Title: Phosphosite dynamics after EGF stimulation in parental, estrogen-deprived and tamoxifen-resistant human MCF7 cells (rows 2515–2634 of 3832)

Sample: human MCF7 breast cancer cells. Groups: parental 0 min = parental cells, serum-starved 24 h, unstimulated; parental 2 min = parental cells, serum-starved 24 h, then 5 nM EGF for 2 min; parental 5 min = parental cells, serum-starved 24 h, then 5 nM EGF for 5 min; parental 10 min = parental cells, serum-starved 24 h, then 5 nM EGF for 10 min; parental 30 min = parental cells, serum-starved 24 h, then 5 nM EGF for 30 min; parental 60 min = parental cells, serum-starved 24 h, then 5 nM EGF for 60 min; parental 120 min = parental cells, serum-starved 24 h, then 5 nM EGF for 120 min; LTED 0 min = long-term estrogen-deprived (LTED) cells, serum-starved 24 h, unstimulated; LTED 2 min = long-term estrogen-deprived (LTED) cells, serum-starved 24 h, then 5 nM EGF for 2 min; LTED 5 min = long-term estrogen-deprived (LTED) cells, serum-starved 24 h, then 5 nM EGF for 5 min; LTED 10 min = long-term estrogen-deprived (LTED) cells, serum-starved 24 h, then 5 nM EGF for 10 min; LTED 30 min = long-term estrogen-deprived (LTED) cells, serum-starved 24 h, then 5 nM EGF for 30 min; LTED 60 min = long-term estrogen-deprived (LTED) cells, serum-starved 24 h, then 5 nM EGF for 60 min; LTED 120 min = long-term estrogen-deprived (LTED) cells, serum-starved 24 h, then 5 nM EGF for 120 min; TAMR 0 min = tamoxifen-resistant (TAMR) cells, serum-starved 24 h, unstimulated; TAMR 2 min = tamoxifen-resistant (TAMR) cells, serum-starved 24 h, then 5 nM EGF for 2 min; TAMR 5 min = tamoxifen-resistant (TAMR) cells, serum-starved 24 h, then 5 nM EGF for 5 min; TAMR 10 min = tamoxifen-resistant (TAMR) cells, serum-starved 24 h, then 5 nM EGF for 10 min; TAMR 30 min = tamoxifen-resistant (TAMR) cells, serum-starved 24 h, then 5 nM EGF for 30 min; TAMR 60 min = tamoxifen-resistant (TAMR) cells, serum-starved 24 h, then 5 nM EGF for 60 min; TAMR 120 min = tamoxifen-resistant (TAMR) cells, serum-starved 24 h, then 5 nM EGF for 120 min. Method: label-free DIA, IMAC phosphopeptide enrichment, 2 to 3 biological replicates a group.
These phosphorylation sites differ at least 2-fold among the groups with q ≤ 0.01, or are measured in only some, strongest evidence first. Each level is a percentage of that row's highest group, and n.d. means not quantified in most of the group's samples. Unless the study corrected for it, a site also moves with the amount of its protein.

Gene,Residue,Protein id,parental 0 min,parental 2 min,parental 5 min,parental 10 min,parental 30 min,parental 60 min,parental 120 min,LTED 0 min,LTED 2 min,LTED 5 min,LTED 10 min,LTED 30 min,LTED 60 min,LTED 120 min,TAMR 0 min,TAMR 2 min,TAMR 5 min,TAMR 10 min,TAMR 30 min,TAMR 60 min,TAMR 120 min
PLEKHG3,S423,A1L390,41,62,86,44,46,66,46,43,37,53,100,58,49,78,28,18,33,24,21,17,22
KIF20B,T560,Q96Q89,57,52,34,36,42,40,47,100,92,85,77,83,75,83,17,24,18,12,22,21,12
USP28,S1053,Q96RU2,100,88,84,93,74,91,98,n.d.,25,40,38,40,39,32,65,57,59,68,66,67,73
EIF4G1,S1231,Q04637,24,24,48,70,61,49,32,42,41,70,78,92,100,73,17,25,87,99,96,83,47
CSRP1,S192,P21291,37,44,38,36,40,39,37,76,85,73,74,76,78,100,37,35,28,31,33,35,31
NHERF1,S290,O14745,95,100,85,86,61,79,77,22,25,23,22,22,23,23,23,19,30,19,20,19,21
DBNL,S283,Q9UJU6,36,45,79,99,48,45,41,34,40,71,100,85,50,45,45,50,83,84,56,48,38
GOLGA3,S389,Q08378,25,n.d.,n.d.,30,31,28,46,47,85,98,42,100,93,44,11,40,27,32,n.d.,27,19
PRKAR1B,S83,P31321,62,64,61,53,61,53,62,100,98,92,88,85,79,95,32,9,27,26,22,23,19
MAPT,T529,P10636,67,79,53,64,72,77,65,58,87,100,59,84,51,55,28,18,29,n.d.,33,27,36
DAPK2,S299,Q9UIK4,80,67,66,63,57,72,59,100,74,85,78,75,75,67,27,90,84,23,n.d.,17,19
SIK2,S534,Q9H0K1,43,n.d.,41,24,35,67,65,69,100,68,49,88,67,70,28,n.d.,n.d.,13,20,21,37
NRIP1,S518,P48552,74,81,n.d.,100,84,59,86,n.d.,n.d.,n.d.,n.d.,26,19,20,n.d.,n.d.,n.d.,n.d.,n.d.,n.d.,n.d.
NKD2,S299,Q969F2,28,n.d.,35,n.d.,n.d.,28,n.d.,69,100,93,80,59,66,77,n.d.,n.d.,n.d.,n.d.,n.d.,n.d.,n.d.
CREB1,S128,P16220,22,22,31,34,n.d.,11,15,23,40,46,25,32,21,27,37,90,67,100,82,26,41
CBX8,S256,Q9HC52,n.d.,n.d.,33,22,n.d.,n.d.,n.d.,n.d.,n.d.,n.d.,17,n.d.,n.d.,n.d.,55,100,99,89,30,22,21
CDK5,Y15,Q00535,n.d.,41,36,37,39,37,36,50,61,n.d.,59,73,80,100,n.d.,29,n.d.,29,30,27,19
ACAT1,S16,P24752,n.d.,98,91,n.d.,90,96,100,45,n.d.,n.d.,31,38,n.d.,50,39,23,n.d.,n.d.,26,n.d.,n.d.
NUAK1,S603,O60285,n.d.,n.d.,n.d.,n.d.,n.d.,n.d.,n.d.,56,83,n.d.,n.d.,8,n.d.,100,n.d.,n.d.,n.d.,n.d.,n.d.,n.d.,n.d.
ZYX,S281,Q15942,12,n.d.,22,8,n.d.,19,14,84,100,86,52,85,90,91,33,23,22,22,30,48,36
EIF4B,S131,P23588,18,24,17,12,29,27,24,24,23,24,34,40,42,48,73,60,45,56,71,100,65
CLK4,S136,Q9HAZ1,32,29,33,24,31,30,29,27,16,20,23,13,17,14,58,75,61,63,80,82,100
ZC3H8,S22,Q8N5P1,59,57,52,49,55,55,53,47,47,40,41,42,45,52,100,97,72,74,81,92,83
SHANK2,S422,Q9UPX8,36,36,35,35,43,39,35,94,98,100,87,92,82,94,53,59,48,46,43,44,54
CABLES1,S109,Q8TDN4,n.d.,21,24,17,n.d.,12,9,22,53,44,34,29,73,22,29,100,98,36,33,23,30
IRS1,S766,P35568,64,n.d.,n.d.,53,69,95,100,20,29,16,n.d.,29,n.d.,19,45,38,41,28,33,31,36
SMAP2,S219,Q8WU79,91,100,97,86,75,91,77,92,98,92,93,72,91,79,21,12,19,22,20,14,20
PRR36,S1310,Q9H6K5,14,n.d.,59,65,27,n.d.,15,46,51,84,100,53,58,51,n.d.,49,60,36,38,28,15
CNKSR1,S314,Q969H4,70,100,85,46,42,42,40,77,84,65,33,38,48,49,35,45,41,34,31,24,40
MAP1A,S667,P78559,100,92,90,85,84,87,92,53,45,35,31,41,38,36,26,15,n.d.,11,19,20,21
TJP2,S966,Q9UDY2,90,73,80,77,83,81,74,100,97,93,94,83,81,92,53,37,38,41,42,43,51
PREX1,S834,Q8TCU6,20,n.d.,18,23,n.d.,n.d.,8,97,67,100,66,75,82,47,20,46,31,52,32,n.d.,44
YWHAE,S210,P62258,49,48,43,43,35,42,45,22,21,19,14,20,17,18,67,60,57,92,77,100,97
MICALL1,S640 and/or S644,Q8N3F8,59,52,46,34,80,56,58,100,71,59,72,64,73,77,18,20,n.d.,n.d.,18,21,16
PURA,S256,Q00577,n.d.,37,35,n.d.,38,35,37,96,91,86,88,86,89,100,78,58,63,65,71,77,73
FASN,S58,P49327,35,30,28,31,36,36,33,82,82,85,80,86,81,100,35,38,29,29,31,34,32
GEMIN5,S778,Q8TEQ6,83,100,47,69,67,75,51,15,20,35,15,18,17,13,55,50,52,35,55,37,66
ARPC1A,S2,Q92747,44,n.d.,32,29,36,32,34,91,53,55,61,69,47,58,72,93,82,94,100,88,100
MDC1,S780,Q14676,80,57,51,49,63,59,62,63,42,35,19,48,40,34,100,95,76,75,87,90,91
GOLM2,S374,Q6P4E1,n.d.,n.d.,n.d.,n.d.,n.d.,n.d.,n.d.,32,34,33,34,37,30,34,79,79,96,78,79,76,100
PRRC2C,S926,Q9Y520,17,39,42,66,48,36,47,26,42,49,58,67,65,40,26,43,73,76,100,57,35
RGL2,S409,O15211,25,32,51,75,38,28,27,39,48,70,100,80,58,44,33,40,83,66,50,41,31
RB1,S249,P06400,88,100,92,84,92,93,98,71,58,67,66,63,63,72,51,33,39,42,38,36,37
CNP,S170,P09543,48,47,50,45,47,45,49,40,38,37,38,39,39,41,100,98,70,82,80,86,89
DCUN1D5,S9,Q9BTE7,77,68,66,72,68,73,77,49,45,44,39,44,45,44,100,90,80,84,88,91,94
TNRC18,S991 and/or S995 and/or S999,O15417,74,100,61,65,71,81,70,72,64,49,78,18,51,73,21,27,38,9,n.d.,n.d.,31
HEXD,S191,Q8WVB3,68,61,72,56,69,66,100,39,34,31,38,43,45,39,n.d.,n.d.,20,n.d.,n.d.,n.d.,n.d.
TOP2A,S1106,P11388,49,44,47,46,45,48,46,64,61,53,60,56,54,61,100,89,62,89,87,96,89
MARVELD2,S120,Q8N4S9,65,100,88,73,84,82,88,32,38,50,50,41,36,35,32,30,35,36,29,25,29
CCNE2,S67,O96020,43,n.d.,n.d.,39,47,46,85,80,75,51,100,55,71,64,n.d.,14,n.d.,32,n.d.,n.d.,n.d.
SMCR8,S492,Q8TEV9,n.d.,n.d.,n.d.,n.d.,n.d.,10,n.d.,n.d.,n.d.,n.d.,n.d.,n.d.,n.d.,n.d.,48,100,60,46,56,56,54
SLC4A10,S89,Q6U841,97,74,80,77,100,91,76,19,19,34,12,11,17,13,n.d.,n.d.,n.d.,n.d.,n.d.,n.d.,n.d.
SF3B2,S343,Q13435,19,21,22,30,43,35,27,34,36,48,64,80,64,75,35,58,71,76,95,100,55
NCOR2,S956,Q9Y618,72,100,97,79,77,94,76,33,36,26,39,27,31,29,34,18,22,35,33,29,28
SLC12A7,S108,Q9Y666,45,48,44,43,47,46,45,28,19,26,25,25,19,27,100,81,99,70,92,97,92
IRF2BP1,S436,Q8IU81,95,93,87,89,92,100,93,52,56,56,66,61,51,55,46,49,58,51,51,44,42
SLC20A2,S324,Q08357,n.d.,n.d.,45,9,n.d.,n.d.,n.d.,n.d.,27,100,77,11,9,n.d.,n.d.,20,84,33,19,n.d.,n.d.
UHRF2,S667,Q96PU4,69,69,73,61,77,68,75,45,37,41,43,45,41,46,71,75,82,77,81,87,100
BCORL1,S1033,Q5H9F3,42,34,49,61,41,40,48,20,n.d.,36,52,42,24,25,42,65,88,95,100,52,38
USP32,S1361,Q8NFA0,27,26,35,48,33,33,26,n.d.,n.d.,19,27,27,32,18,26,46,64,74,100,67,38
CUL4A,S10,Q13619,82,66,74,46,70,79,80,74,77,100,82,69,59,82,53,57,47,51,36,24,45
PTK2,Y861,Q05397,92,99,81,65,68,81,89,34,57,38,27,35,32,30,95,76,100,70,77,91,85
PPFIBP1,S466,Q86W92,67,86,58,100,54,62,79,50,42,44,44,54,53,51,31,24,n.d.,n.d.,20,n.d.,23
PPP1R12A,S910,O14974,n.d.,n.d.,17,n.d.,n.d.,n.d.,13,n.d.,56,65,50,53,32,54,64,64,100,78,72,65,66
FAM83H,S516,Q6ZRV2,46,44,43,62,89,100,82,72,79,65,29,91,39,n.d.,34,20,24,16,31,33,n.d.
ARHGEF35,S445,A5YM69,n.d.,n.d.,n.d.,72,64,n.d.,n.d.,n.d.,13,39,64,100,71,40,n.d.,n.d.,n.d.,n.d.,n.d.,n.d.,n.d.
AKAP11,T981,Q9UKA4,100,99,95,81,68,77,88,67,78,80,62,63,64,68,n.d.,34,n.d.,21,n.d.,n.d.,n.d.
BRD4,S1117,O60885,83,99,100,94,72,68,70,41,54,56,65,46,35,37,78,79,100,83,66,68,49
EPN3,S264,Q9H201,97,81,91,91,96,94,100,43,47,44,48,46,52,47,36,36,36,27,28,30,29
CCT8,S23,P50990,14,27,26,27,28,32,36,83,86,89,96,83,98,100,94,94,61,75,77,86,78
PCDH7,S989,O60245,29,n.d.,25,27,27,22,22,96,100,86,84,88,82,96,n.d.,n.d.,n.d.,n.d.,n.d.,n.d.,n.d.
NEMF,S831,O60524,n.d.,18,42,56,35,46,19,23,21,23,58,85,100,37,19,36,21,78,41,81,42
TCF20,S1322,Q9UGU0,34,36,43,54,48,43,39,37,n.d.,49,60,73,63,52,n.d.,70,95,79,100,100,66
TRIM28,S489,Q13263,23,24,23,44,19,22,23,29,36,66,98,51,41,33,20,53,89,100,74,27,19
CABLES1,T415,Q8TDN4,30,75,91,46,33,40,34,31,75,100,75,55,50,41,28,55,76,52,44,39,40
STAT3,S727,P40763,35,59,96,90,51,25,37,27,42,74,75,63,58,29,11,33,100,65,46,27,25
ZBTB6,S202,Q15916,67,71,63,69,65,74,53,n.d.,n.d.,n.d.,n.d.,n.d.,n.d.,11,50,100,58,68,73,60,67
TACC2,S2569,O95359,92,100,84,79,78,93,89,31,32,28,25,27,30,25,n.d.,n.d.,12,n.d.,13,12,14
EML4,S146,Q9HC35,96,100,91,91,86,90,78,57,61,57,55,47,50,46,18,9,17,9,22,19,23
BLTP3A,S922,Q6BDS2,43,43,39,39,36,n.d.,49,42,39,47,44,46,39,39,91,84,82,97,96,93,100
SCAMP3,S76,O14828,75,61,71,64,71,68,72,37,37,36,36,35,39,42,100,83,67,91,91,100,89
RSRC2,S376,Q7L4I2,27,n.d.,37,44,39,27,29,30,32,36,36,35,38,37,61,89,100,61,52,52,58
PLPP2,S266,O43688,31,17,16,20,23,34,27,90,87,54,65,68,64,62,91,40,87,61,100,76,70
ZKSCAN1,S208,P17029,76,86,51,66,64,62,69,64,100,60,54,65,54,54,44,30,18,43,42,11,26
OSBPL10,S209,Q9BXB5,n.d.,n.d.,33,11,n.d.,n.d.,n.d.,19,55,86,87,50,24,15,24,52,93,100,76,54,40
NFIX,S361,Q14938,22,26,26,26,30,24,25,57,59,64,100,51,59,73,71,55,71,61,53,62,64
TMEM192,S230,Q8IY95,54,43,54,55,52,55,54,17,n.d.,n.d.,n.d.,n.d.,n.d.,17,100,83,81,82,85,88,86
RPL13,S77,P26373,30,38,22,25,30,40,31,40,39,45,39,41,54,58,40,89,100,63,52,45,44
DYRK1A,Y321,Q13627,65,57,49,58,56,61,63,93,95,87,90,100,91,100,56,46,54,49,52,56,53
RPGR,S518,Q92834,90,100,85,93,94,97,84,62,63,66,68,62,72,66,33,23,23,33,34,32,35
ARFGEF3,S597,Q5TH69,n.d.,27,n.d.,36,24,n.d.,n.d.,58,57,69,58,100,77,75,57,33,22,88,78,63,82
MARCKS,S132,P29966,n.d.,n.d.,n.d.,n.d.,19,n.d.,15,100,n.d.,n.d.,55,75,53,83,n.d.,n.d.,n.d.,n.d.,n.d.,n.d.,n.d.
GAB1,Y659,Q13480,n.d.,64,54,n.d.,n.d.,n.d.,n.d.,n.d.,100,64,21,n.d.,n.d.,n.d.,n.d.,47,61,33,14,n.d.,n.d.
PER1,S704,O15534,83,56,51,38,41,45,52,28,18,19,n.d.,22,20,21,93,89,82,100,92,88,87
RTN3,S229,O95197,36,36,36,35,29,37,n.d.,77,60,75,81,88,100,97,32,22,22,37,39,42,36
NRDC,S94,O43847,69,68,59,63,66,59,64,97,99,95,100,95,93,96,51,35,45,51,50,48,57
TRMT44,S78,Q8IYL2,37,46,39,32,42,42,58,95,84,78,100,73,91,95,n.d.,15,n.d.,n.d.,n.d.,n.d.,n.d.
MARK3,S469,P27448,100,92,73,87,73,99,91,51,63,47,57,58,59,65,47,9,9,26,36,41,45
PWWP2B,S206,Q6NUJ5,n.d.,n.d.,n.d.,29,n.d.,n.d.,n.d.,31,33,81,85,78,81,n.d.,52,65,89,77,100,85,61
FANCI,S407,Q9NVI1,51,56,55,49,41,46,40,99,100,88,92,81,82,82,23,20,n.d.,n.d.,n.d.,n.d.,n.d.
EPN3,T495,Q9H201,100,96,81,76,65,80,81,41,35,30,22,29,29,36,42,16,12,30,29,25,31
DTL,S557,Q9NZJ0,n.d.,n.d.,33,37,n.d.,n.d.,n.d.,n.d.,8,88,100,66,33,n.d.,n.d.,28,50,63,29,16,n.d.
PRRC2A,S1306,P48634,64,60,57,65,63,57,40,55,49,46,55,46,51,39,90,100,86,100,90,98,83
MAML1,S314,Q92585,80,99,100,85,21,28,28,19,21,21,24,13,13,12,17,26,65,23,14,n.d.,9
LARP1B,S633,Q659C4,n.d.,n.d.,55,n.d.,49,62,77,69,70,72,81,72,81,100,n.d.,10,n.d.,n.d.,n.d.,n.d.,n.d.
CCM2,S384,Q9BSQ5,14,16,21,15,18,23,24,85,100,87,78,94,90,87,50,62,54,49,48,52,51
MIA3,S1906,Q5JRA6,72,70,74,62,71,75,68,100,91,90,92,79,94,91,45,38,44,35,33,40,45
MAP4,S928,P27816,20,35,n.d.,36,26,48,40,82,76,69,81,79,86,100,28,34,31,23,29,36,41
ENO2,S263,P09104,15,15,n.d.,n.d.,n.d.,n.d.,n.d.,33,38,27,30,30,30,33,92,74,81,82,88,100,79
SNAPIN,S133,O95295,100,74,70,81,84,95,78,45,27,49,57,69,70,77,27,13,26,32,27,24,21
KAT7,S205,O95251,n.d.,n.d.,n.d.,34,44,n.d.,n.d.,17,31,51,81,76,77,48,14,n.d.,26,70,100,56,44
DOP1B,S717 and/or S721,Q9Y3R5,n.d.,n.d.,20,n.d.,n.d.,27,31,56,69,57,n.d.,96,100,99,n.d.,n.d.,n.d.,n.d.,n.d.,24,27
RPL34,S12,P49207,68,89,77,81,89,75,100,24,27,24,30,22,24,27,49,41,39,36,42,53,40
RAD18,S103,Q9NS91,33,39,39,38,39,41,39,84,100,79,100,83,83,92,30,37,29,27,29,23,17
KIAA1217,S169,Q5T5P2,88,92,74,86,100,88,80,31,32,31,36,40,36,36,79,69,77,69,58,64,67
PGAM1,S118,P18669,31,30,9,17,27,37,34,36,85,85,87,53,84,100,24,63,48,53,57,64,58
EIF2S2,S67,P20042,43,31,41,26,36,30,36,65,64,67,52,65,65,61,88,100,57,82,80,80,90
APRT,S30,P07741,100,n.d.,92,63,79,77,93,n.d.,n.d.,18,n.d.,n.d.,n.d.,n.d.,52,34,46,33,34,n.d.,45
PRDM2,S421,Q13029,n.d.,n.d.,n.d.,30,n.d.,n.d.,n.d.,n.d.,n.d.,n.d.,43,36,25,n.d.,n.d.,94,100,79,65,42,n.d.
PRPF40A,S938,O75400,63,31,29,37,45,44,46,n.d.,n.d.,n.d.,n.d.,28,23,26,83,91,74,69,69,98,100